## Liver lipid composition of adult male C57BL/6JRcc mice across combinations of maternal, lactation and post-weaning diet

This is a maternal obesity model in mice. Dams were fed either a control or a high-fat diet during gestation, and the diet was then either kept or switched during lactation and again after weaning. Each group name gives the maternal, lactation and post-weaning diets in that order. Livers of the male offspring were perfused with PBS, and their lipids were extracted and measured by direct-infusion shotgun lipidomics; the wider study asks whether maternal high-fat diet programs liver-resident macrophages (Kupffer cells) and predisposes the offspring to fatty liver.

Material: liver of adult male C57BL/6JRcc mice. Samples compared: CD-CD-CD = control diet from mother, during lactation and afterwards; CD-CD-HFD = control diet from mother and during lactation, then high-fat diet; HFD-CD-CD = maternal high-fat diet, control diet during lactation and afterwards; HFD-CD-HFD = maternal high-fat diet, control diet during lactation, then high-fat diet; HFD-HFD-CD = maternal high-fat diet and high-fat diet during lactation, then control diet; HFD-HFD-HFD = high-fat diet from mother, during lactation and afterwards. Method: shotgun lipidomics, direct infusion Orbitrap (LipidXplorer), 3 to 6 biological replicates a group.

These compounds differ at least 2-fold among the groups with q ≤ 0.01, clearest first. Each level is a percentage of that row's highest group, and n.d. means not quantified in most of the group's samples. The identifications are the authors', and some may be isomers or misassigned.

{"Compound": "PG 32:1", "CD-CD-CD": 34, "CD-CD-HFD": 5, "HFD-CD-CD": 100, "HFD-CD-HFD": 6, "HFD-HFD-CD": 37, "HFD-HFD-HFD": 10}
{"Compound": "TG 56:1", "CD-CD-CD": 17, "CD-CD-HFD": 100, "HFD-CD-CD": 3, "HFD-CD-HFD": 88, "HFD-HFD-CD": 7, "HFD-HFD-HFD": 83}
{"Compound": "TG 59:6", "CD-CD-CD": 4, "CD-CD-HFD": 10, "HFD-CD-CD": 45, "HFD-CD-HFD": 4, "HFD-HFD-CD": 100, "HFD-HFD-HFD": 16}
{"Compound": "TG 55:3", "CD-CD-CD": 4, "CD-CD-HFD": 19, "HFD-CD-CD": 100, "HFD-CD-HFD": 7, "HFD-HFD-CD": 94, "HFD-HFD-HFD": 29}
{"Compound": "Cer 18:1;O2/22:0", "CD-CD-CD": 60, "CD-CD-HFD": 100, "HFD-CD-CD": 17, "HFD-CD-HFD": 97, "HFD-HFD-CD": 27, "HFD-HFD-HFD": 64}
{"Compound": "TG 61:9", "CD-CD-CD": 3, "CD-CD-HFD": 7, "HFD-CD-CD": 25, "HFD-CD-HFD": 6, "HFD-HFD-CD": 100, "HFD-HFD-HFD": 14}
{"Compound": "SM 18:1;O2/22:0", "CD-CD-CD": 54, "CD-CD-HFD": 100, "HFD-CD-CD": 17, "HFD-CD-HFD": 99, "HFD-HFD-CD": 25, "HFD-HFD-HFD": 78}
{"Compound": "TG 54:3", "CD-CD-CD": 11, "CD-CD-HFD": 16, "HFD-CD-CD": 100, "HFD-CD-HFD": 15, "HFD-HFD-CD": 66, "HFD-HFD-HFD": 41}
{"Compound": "CE 16:1", "CD-CD-CD": 22, "CD-CD-HFD": 13, "HFD-CD-CD": 100, "HFD-CD-HFD": 13, "HFD-HFD-CD": 84, "HFD-HFD-HFD": 25}
{"Compound": "PG 38:5", "CD-CD-CD": 40, "CD-CD-HFD": 10, "HFD-CD-CD": 100, "HFD-CD-HFD": 13, "HFD-HFD-CD": 45, "HFD-HFD-HFD": 12}
{"Compound": "PG 38:4", "CD-CD-CD": 32, "CD-CD-HFD": 17, "HFD-CD-CD": 100, "HFD-CD-HFD": 17, "HFD-HFD-CD": 53, "HFD-HFD-HFD": 20}
{"Compound": "TG 56:4", "CD-CD-CD": 11, "CD-CD-HFD": 17, "HFD-CD-CD": 100, "HFD-CD-HFD": 12, "HFD-HFD-CD": 62, "HFD-HFD-HFD": 21}
{"Compound": "TG 48:2", "CD-CD-CD": 17, "CD-CD-HFD": 8, "HFD-CD-CD": 100, "HFD-CD-HFD": 11, "HFD-HFD-CD": 39, "HFD-HFD-HFD": 21}
{"Compound": "PG 38:3", "CD-CD-CD": 49, "CD-CD-HFD": 17, "HFD-CD-CD": 100, "HFD-CD-HFD": 19, "HFD-HFD-CD": 50, "HFD-HFD-HFD": 24}
{"Compound": "DG 32:1", "CD-CD-CD": 41, "CD-CD-HFD": 17, "HFD-CD-CD": 100, "HFD-CD-HFD": 17, "HFD-HFD-CD": 64, "HFD-HFD-HFD": 27}
{"Compound": "TG 48:3", "CD-CD-CD": 13, "CD-CD-HFD": 12, "HFD-CD-CD": 100, "HFD-CD-HFD": 15, "HFD-HFD-CD": 44, "HFD-HFD-HFD": 28}
{"Compound": "TG 58:5", "CD-CD-CD": 11, "CD-CD-HFD": 22, "HFD-CD-CD": 100, "HFD-CD-HFD": 16, "HFD-HFD-CD": 61, "HFD-HFD-HFD": 27}
{"Compound": "PG 34:2", "CD-CD-CD": 51, "CD-CD-HFD": 23, "HFD-CD-CD": 100, "HFD-CD-HFD": 20, "HFD-HFD-CD": 61, "HFD-HFD-HFD": 20}
{"Compound": "TG 56:3", "CD-CD-CD": 14, "CD-CD-HFD": 23, "HFD-CD-CD": 100, "HFD-CD-HFD": 16, "HFD-HFD-CD": 68, "HFD-HFD-HFD": 39}
{"Compound": "PG 36:3", "CD-CD-CD": 46, "CD-CD-HFD": 16, "HFD-CD-CD": 100, "HFD-CD-HFD": 18, "HFD-HFD-CD": 65, "HFD-HFD-HFD": 22}
{"Compound": "CE 24:4", "CD-CD-CD": 28, "CD-CD-HFD": 31, "HFD-CD-CD": 100, "HFD-CD-HFD": 17, "HFD-HFD-CD": 95, "HFD-HFD-HFD": 35}
{"Compound": "DG 34:1", "CD-CD-CD": 39, "CD-CD-HFD": 26, "HFD-CD-CD": 100, "HFD-CD-HFD": 23, "HFD-HFD-CD": 75, "HFD-HFD-HFD": 41}
{"Compound": "TG 58:1", "CD-CD-CD": 33, "CD-CD-HFD": 82, "HFD-CD-CD": 47, "HFD-CD-HFD": 68, "HFD-HFD-CD": 13, "HFD-HFD-HFD": 100}
{"Compound": "TG 46:1", "CD-CD-CD": 22, "CD-CD-HFD": 17, "HFD-CD-CD": 100, "HFD-CD-HFD": 21, "HFD-HFD-CD": 52, "HFD-HFD-HFD": 44}
{"Compound": "CE 20:2", "CD-CD-CD": 24, "CD-CD-HFD": 29, "HFD-CD-CD": 98, "HFD-CD-HFD": 24, "HFD-HFD-CD": 100, "HFD-HFD-HFD": 43}
{"Compound": "CE 14:0", "CD-CD-CD": 28, "CD-CD-HFD": 32, "HFD-CD-CD": 100, "HFD-CD-HFD": 31, "HFD-HFD-CD": 95, "HFD-HFD-HFD": 53}
{"Compound": "HexCer 18:1;O2/24:1", "CD-CD-CD": 58, "CD-CD-HFD": 25, "HFD-CD-CD": 100, "HFD-CD-HFD": 23, "HFD-HFD-CD": 78, "HFD-HFD-HFD": 41}
{"Compound": "PE 32:0", "CD-CD-CD": 63, "CD-CD-HFD": 32, "HFD-CD-CD": 100, "HFD-CD-HFD": 34, "HFD-HFD-CD": 97, "HFD-HFD-HFD": 48}
{"Compound": "CE 18:1", "CD-CD-CD": 25, "CD-CD-HFD": 36, "HFD-CD-CD": 83, "HFD-CD-HFD": 35, "HFD-HFD-CD": 100, "HFD-HFD-HFD": 61}
{"Compound": "TG 54:4", "CD-CD-CD": 14, "CD-CD-HFD": 25, "HFD-CD-CD": 92, "HFD-CD-HFD": 24, "HFD-HFD-CD": 100, "HFD-HFD-HFD": 25}
{"Compound": "TG 39:2", "CD-CD-CD": 40, "CD-CD-HFD": 30, "HFD-CD-CD": 81, "HFD-CD-HFD": 25, "HFD-HFD-CD": 100, "HFD-HFD-HFD": 40}
{"Compound": "DG 38:6", "CD-CD-CD": 36, "CD-CD-HFD": 25, "HFD-CD-CD": 71, "HFD-CD-HFD": 25, "HFD-HFD-CD": 100, "HFD-HFD-HFD": 44}
{"Compound": "DG 40:4", "CD-CD-CD": 23, "CD-CD-HFD": 28, "HFD-CD-CD": 100, "HFD-CD-HFD": 25, "HFD-HFD-CD": 77, "HFD-HFD-HFD": 32}
{"Compound": "DG 32:2", "CD-CD-CD": 45, "CD-CD-HFD": 23, "HFD-CD-CD": 100, "HFD-CD-HFD": 25, "HFD-HFD-CD": 84, "HFD-HFD-HFD": 31}
{"Compound": "TG 46:2", "CD-CD-CD": 16, "CD-CD-HFD": 19, "HFD-CD-CD": 100, "HFD-CD-HFD": 24, "HFD-HFD-CD": 40, "HFD-HFD-HFD": 26}
{"Compound": "DG 36:2", "CD-CD-CD": 38, "CD-CD-HFD": 30, "HFD-CD-CD": 91, "HFD-CD-HFD": 30, "HFD-HFD-CD": 100, "HFD-HFD-HFD": 50}
{"Compound": "TG 39:1", "CD-CD-CD": 32, "CD-CD-HFD": 25, "HFD-CD-CD": 39, "HFD-CD-HFD": 23, "HFD-HFD-CD": 100, "HFD-HFD-HFD": 34}
{"Compound": "Hex2Cer 18:1;O2/24:0", "CD-CD-CD": 56, "CD-CD-HFD": 31, "HFD-CD-CD": 100, "HFD-CD-HFD": 37, "HFD-HFD-CD": 72, "HFD-HFD-HFD": 41}
{"Compound": "Cer 18:1;O2/24:1", "CD-CD-CD": 89, "CD-CD-HFD": 39, "HFD-CD-CD": 100, "HFD-CD-HFD": 38, "HFD-HFD-CD": 84, "HFD-HFD-HFD": 46}
{"Compound": "PG 40:7", "CD-CD-CD": 35, "CD-CD-HFD": 31, "HFD-CD-CD": 100, "HFD-CD-HFD": 29, "HFD-HFD-CD": 83, "HFD-HFD-HFD": 34}
{"Compound": "PG 36:4", "CD-CD-CD": 49, "CD-CD-HFD": 24, "HFD-CD-CD": 100, "HFD-CD-HFD": 26, "HFD-HFD-CD": 55, "HFD-HFD-HFD": 23}
{"Compound": "PE 32:1", "CD-CD-CD": 66, "CD-CD-HFD": 27, "HFD-CD-CD": 100, "HFD-CD-HFD": 26, "HFD-HFD-CD": 46, "HFD-HFD-HFD": 26}
{"Compound": "CE 22:3", "CD-CD-CD": 31, "CD-CD-HFD": 24, "HFD-CD-CD": 97, "HFD-CD-HFD": 22, "HFD-HFD-CD": 100, "HFD-HFD-HFD": 33}
{"Compound": "Cer 18:1;O2/20:0", "CD-CD-CD": 53, "CD-CD-HFD": 100, "HFD-CD-CD": 25, "HFD-CD-HFD": 90, "HFD-HFD-CD": 50, "HFD-HFD-HFD": 65}
{"Compound": "LPC 20:0", "CD-CD-CD": 64, "CD-CD-HFD": 100, "HFD-CD-CD": 30, "HFD-CD-HFD": 94, "HFD-HFD-CD": 42, "HFD-HFD-HFD": 84}
{"Compound": "CE 16:0", "CD-CD-CD": 30, "CD-CD-HFD": 45, "HFD-CD-CD": 100, "HFD-CD-HFD": 46, "HFD-HFD-CD": 100, "HFD-HFD-HFD": 61}
{"Compound": "TG 37:1", "CD-CD-CD": 46, "CD-CD-HFD": 28, "HFD-CD-CD": 58, "HFD-CD-HFD": 24, "HFD-HFD-CD": 100, "HFD-HFD-HFD": 43}
{"Compound": "PA 38:4", "CD-CD-CD": 100, "CD-CD-HFD": 64, "HFD-CD-CD": 60, "HFD-CD-HFD": 46, "HFD-HFD-CD": 43, "HFD-HFD-HFD": 41}
{"Compound": "PG 40:6", "CD-CD-CD": 47, "CD-CD-HFD": 36, "HFD-CD-CD": 100, "HFD-CD-HFD": 35, "HFD-HFD-CD": 71, "HFD-HFD-HFD": 42}
{"Compound": "DG 30:1", "CD-CD-CD": 42, "CD-CD-HFD": 35, "HFD-CD-CD": 100, "HFD-CD-HFD": 29, "HFD-HFD-CD": 70, "HFD-HFD-HFD": 49}
{"Compound": "PE 32:2", "CD-CD-CD": 73, "CD-CD-HFD": 32, "HFD-CD-CD": 100, "HFD-CD-HFD": 30, "HFD-HFD-CD": 57, "HFD-HFD-HFD": 30}
{"Compound": "CE 20:1", "CD-CD-CD": 33, "CD-CD-HFD": 44, "HFD-CD-CD": 92, "HFD-CD-HFD": 41, "HFD-HFD-CD": 100, "HFD-HFD-HFD": 65}
{"Compound": "CE 18:0", "CD-CD-CD": 29, "CD-CD-HFD": 73, "HFD-CD-CD": 82, "HFD-CD-HFD": 59, "HFD-HFD-CD": 100, "HFD-HFD-HFD": 74}
{"Compound": "TG 37:0", "CD-CD-CD": 26, "CD-CD-HFD": 26, "HFD-CD-CD": 30, "HFD-CD-HFD": 32, "HFD-HFD-CD": 100, "HFD-HFD-HFD": 30}
{"Compound": "HexCer 18:1;O2/22:0", "CD-CD-CD": 81, "CD-CD-HFD": 85, "HFD-CD-CD": 35, "HFD-CD-HFD": 100, "HFD-HFD-CD": 63, "HFD-HFD-HFD": 98}
{"Compound": "PG 36:2", "CD-CD-CD": 46, "CD-CD-HFD": 40, "HFD-CD-CD": 100, "HFD-CD-HFD": 43, "HFD-HFD-CD": 73, "HFD-HFD-HFD": 45}
{"Compound": "PG 34:3", "CD-CD-CD": 90, "CD-CD-HFD": 31, "HFD-CD-CD": 100, "HFD-CD-HFD": 28, "HFD-HFD-CD": 94, "HFD-HFD-HFD": 32}
{"Compound": "PG 30:0", "CD-CD-CD": 48, "CD-CD-HFD": 33, "HFD-CD-CD": 100, "HFD-CD-HFD": 28, "HFD-HFD-CD": 71, "HFD-HFD-HFD": 56}
{"Compound": "DG 34:3", "CD-CD-CD": 58, "CD-CD-HFD": 28, "HFD-CD-CD": 77, "HFD-CD-HFD": 30, "HFD-HFD-CD": 100, "HFD-HFD-HFD": 45}
{"Compound": "PG 36:1", "CD-CD-CD": 39, "CD-CD-HFD": 38, "HFD-CD-CD": 100, "HFD-CD-HFD": 36, "HFD-HFD-CD": 64, "HFD-HFD-HFD": 46}
{"Compound": "CAR 18:0;OH", "CD-CD-CD": 52, "CD-CD-HFD": 100, "HFD-CD-CD": 34, "HFD-CD-HFD": 98, "HFD-HFD-CD": 55, "HFD-HFD-HFD": 85}
{"Compound": "PC O-34:0", "CD-CD-CD": 46, "CD-CD-HFD": 37, "HFD-CD-CD": 78, "HFD-CD-HFD": 39, "HFD-HFD-CD": 100, "HFD-HFD-HFD": 54}
{"Compound": "DG 38:2", "CD-CD-CD": 47, "CD-CD-HFD": 43, "HFD-CD-CD": 88, "HFD-CD-HFD": 34, "HFD-HFD-CD": 100, "HFD-HFD-HFD": 70}
{"Compound": "DG 34:2", "CD-CD-CD": 59, "CD-CD-HFD": 41, "HFD-CD-CD": 97, "HFD-CD-HFD": 38, "HFD-HFD-CD": 100, "HFD-HFD-HFD": 53}
{"Compound": "DG 38:3", "CD-CD-CD": 42, "CD-CD-HFD": 41, "HFD-CD-CD": 87, "HFD-CD-HFD": 33, "HFD-HFD-CD": 100, "HFD-HFD-HFD": 61}
{"Compound": "PC 30:0", "CD-CD-CD": 72, "CD-CD-HFD": 39, "HFD-CD-CD": 100, "HFD-CD-HFD": 46, "HFD-HFD-CD": 99, "HFD-HFD-HFD": 53}
{"Compound": "PA 34:2", "CD-CD-CD": 100, "CD-CD-HFD": 64, "HFD-CD-CD": 59, "HFD-CD-HFD": 48, "HFD-HFD-CD": 48, "HFD-HFD-HFD": 44}
{"Compound": "PA 34:1", "CD-CD-CD": 100, "CD-CD-HFD": 63, "HFD-CD-CD": 55, "HFD-CD-HFD": 47, "HFD-HFD-CD": 49, "HFD-HFD-HFD": 46}
{"Compound": "LPE 22:5", "CD-CD-CD": 48, "CD-CD-HFD": 34, "HFD-CD-CD": 100, "HFD-CD-HFD": 49, "HFD-HFD-CD": 39, "HFD-HFD-HFD": 46}
{"Compound": "PE 38:2", "CD-CD-CD": 50, "CD-CD-HFD": 100, "HFD-CD-CD": 46, "HFD-CD-HFD": 62, "HFD-HFD-CD": 37, "HFD-HFD-HFD": 65}
{"Compound": "PC 32:0", "CD-CD-CD": 70, "CD-CD-HFD": 38, "HFD-CD-CD": 69, "HFD-CD-HFD": 46, "HFD-HFD-CD": 100, "HFD-HFD-HFD": 62}
{"Compound": "DG 38:5", "CD-CD-CD": 46, "CD-CD-HFD": 38, "HFD-CD-CD": 90, "HFD-CD-HFD": 40, "HFD-HFD-CD": 100, "HFD-HFD-HFD": 55}
{"Compound": "PE 36:2", "CD-CD-CD": 52, "CD-CD-HFD": 100, "HFD-CD-CD": 44, "HFD-CD-HFD": 83, "HFD-HFD-CD": 47, "HFD-HFD-HFD": 85}
{"Compound": "PC 34:2", "CD-CD-CD": 100, "CD-CD-HFD": 84, "HFD-CD-CD": 40, "HFD-CD-HFD": 81, "HFD-HFD-CD": 55, "HFD-HFD-HFD": 77}
{"Compound": "DG 32:0", "CD-CD-CD": 52, "CD-CD-HFD": 49, "HFD-CD-CD": 100, "HFD-CD-HFD": 45, "HFD-HFD-CD": 84, "HFD-HFD-HFD": 60}
{"Compound": "PA 38:3", "CD-CD-CD": 100, "CD-CD-HFD": 61, "HFD-CD-CD": 70, "HFD-CD-HFD": 54, "HFD-HFD-CD": 55, "HFD-HFD-HFD": 47}
{"Compound": "LPA 16:0", "CD-CD-CD": 100, "CD-CD-HFD": 70, "HFD-CD-CD": 58, "HFD-CD-HFD": 52, "HFD-HFD-CD": 44, "HFD-HFD-HFD": 44}
{"Compound": "LPA 18:0", "CD-CD-CD": 100, "CD-CD-HFD": 71, "HFD-CD-CD": 65, "HFD-CD-HFD": 54, "HFD-HFD-CD": 51, "HFD-HFD-HFD": 49}
{"Compound": "DG 38:4", "CD-CD-CD": 52, "CD-CD-HFD": 50, "HFD-CD-CD": 90, "HFD-CD-HFD": 44, "HFD-HFD-CD": 100, "HFD-HFD-HFD": 54}
{"Compound": "PA 34:3", "CD-CD-CD": 100, "CD-CD-HFD": 71, "HFD-CD-CD": 67, "HFD-CD-HFD": 50, "HFD-HFD-CD": 51, "HFD-HFD-HFD": 50}
{"Compound": "PC 36:2", "CD-CD-CD": 77, "CD-CD-HFD": 100, "HFD-CD-CD": 49, "HFD-CD-HFD": 91, "HFD-HFD-CD": 65, "HFD-HFD-HFD": 81}
{"Compound": "PE 36:5", "CD-CD-CD": 76, "CD-CD-HFD": 48, "HFD-CD-CD": 100, "HFD-CD-HFD": 52, "HFD-HFD-CD": 62, "HFD-HFD-HFD": 51}

Many triglycerides, diglycerides and cholesteryl esters reach their highest shares in offspring of high-fat-fed mothers that were returned to control diet after weaning (HFD-CD-CD, and to a lesser degree HFD-HFD-CD). This fits the reported fatty liver that is worse when such offspring eat control diet after birth. By contrast, the more saturated TG 56:1 and TG 58:1, and the 22:0 ceramide and sphingomyelin, are highest in groups eating high-fat diet after weaning. Values are mol% of all identified lipids, so they show each lipid's share of the total, not absolute amounts in the liver.